# Proteome of wild-type and AP4B1-knockout human SH-SY5Y neuron-like cells treated with BCH-HSP-C01 or vehicle

Human SH-SY5Y neuroblastoma cells, either wild type or lacking AP4B1, were differentiated into a neuron-like state with retinoic acid and then treated with the small molecule BCH-HSP-C01 or with DMSO vehicle. AP4B1 is a subunit of adaptor protein complex 4 (AP-4), which exports the autophagy protein ATG9A from the trans-Golgi network. Loss of AP-4 causes a childhood-onset hereditary spastic paraplegia in which ATG9A is mislocalized. BCH-HSP-C01 came out of an imaging screen as a compound that corrects ATG9A mislocalization in AP-4-deficient cells; its molecular target is unknown.

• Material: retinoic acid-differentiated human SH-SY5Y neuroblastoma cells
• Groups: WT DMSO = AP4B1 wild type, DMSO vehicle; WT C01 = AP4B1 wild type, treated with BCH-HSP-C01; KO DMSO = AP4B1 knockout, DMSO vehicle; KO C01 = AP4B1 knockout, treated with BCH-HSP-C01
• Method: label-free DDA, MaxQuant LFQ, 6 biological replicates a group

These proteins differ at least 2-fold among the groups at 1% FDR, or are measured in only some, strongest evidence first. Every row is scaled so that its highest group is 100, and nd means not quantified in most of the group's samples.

• Galectin-8 (LGALS8) [O00214]: WT DMSO = 100, WT C01 = 27, KO DMSO = 97, KO C01 = 25
• Tenascin (TNC) [P24821]: WT DMSO = 46, WT C01 = 100, KO DMSO = 34, KO C01 = 85
• Collagen alpha-1(III) chain (COL3A1) [P02461]: WT DMSO = 19, WT C01 = 100, KO DMSO = 15, KO C01 = 24
• Calsyntenin-2 (CLSTN2) [Q9H4D0]: WT DMSO = 30, WT C01 = 53, KO DMSO = 45, KO C01 = 100
• LON peptidase N-terminal domain and RING finger protein 2 (LONRF2) [Q1L5Z9]: WT DMSO = 49, WT C01 = 97, KO DMSO = 40, KO C01 = 100
• Autophagy-related protein 9A (ATG9A) [Q7Z3C6]: WT DMSO = 25, WT C01 = 69, KO DMSO = 89, KO C01 = 100
• Calsyntenin-1 (CLSTN1) [O94985]: WT DMSO = 48, WT C01 = 100, KO DMSO = 34, KO C01 = 99
• Protein CLEC16A (CLEC16A) [Q2KHT3]: WT DMSO = 48, WT C01 = 86, KO DMSO = 35, KO C01 = 100
• Calcium-binding and coiled-coil domain-containing protein 1 (CALCOCO1) [Q9P1Z2]: WT DMSO = 33, WT C01 = 91, KO DMSO = 36, KO C01 = 100
• Amyloid beta precursor like protein 2 (APLP2) [Q06481]: WT DMSO = 58, WT C01 = 100, KO DMSO = 48, KO C01 = 90
• Ras-related protein Rab-13 (RAB13) [P51153]: WT DMSO = 98, WT C01 = 40, KO DMSO = 100, KO C01 = 37
• Integral membrane protein 2C (ITM2C) [Q9NQX7]: WT DMSO = 51, WT C01 = 100, KO DMSO = 42, KO C01 = 93

ATG9A is much higher in vehicle-treated knockout cells than in vehicle-treated wild-type cells, consistent with the ATG9A buildup known to follow AP-4 loss, and BCH-HSP-C01 raises it in both genotypes, most in wild type. Many other compound effects are similar in both backgrounds: galectin-8 falls to about a quarter and RAB13 to about two-fifths of their vehicle levels, while tenascin and several transmembrane proteins rise, including calsyntenin-1, APLP2 and ITM2C. Collagen alpha-1(III), by contrast, rises strongly with the compound in wild-type cells but little in knockout cells. The replicates are repeat cultures of one cell line per genotype, and the knockout is a single engineered line, so differences between the genotypes may partly reflect clonal background.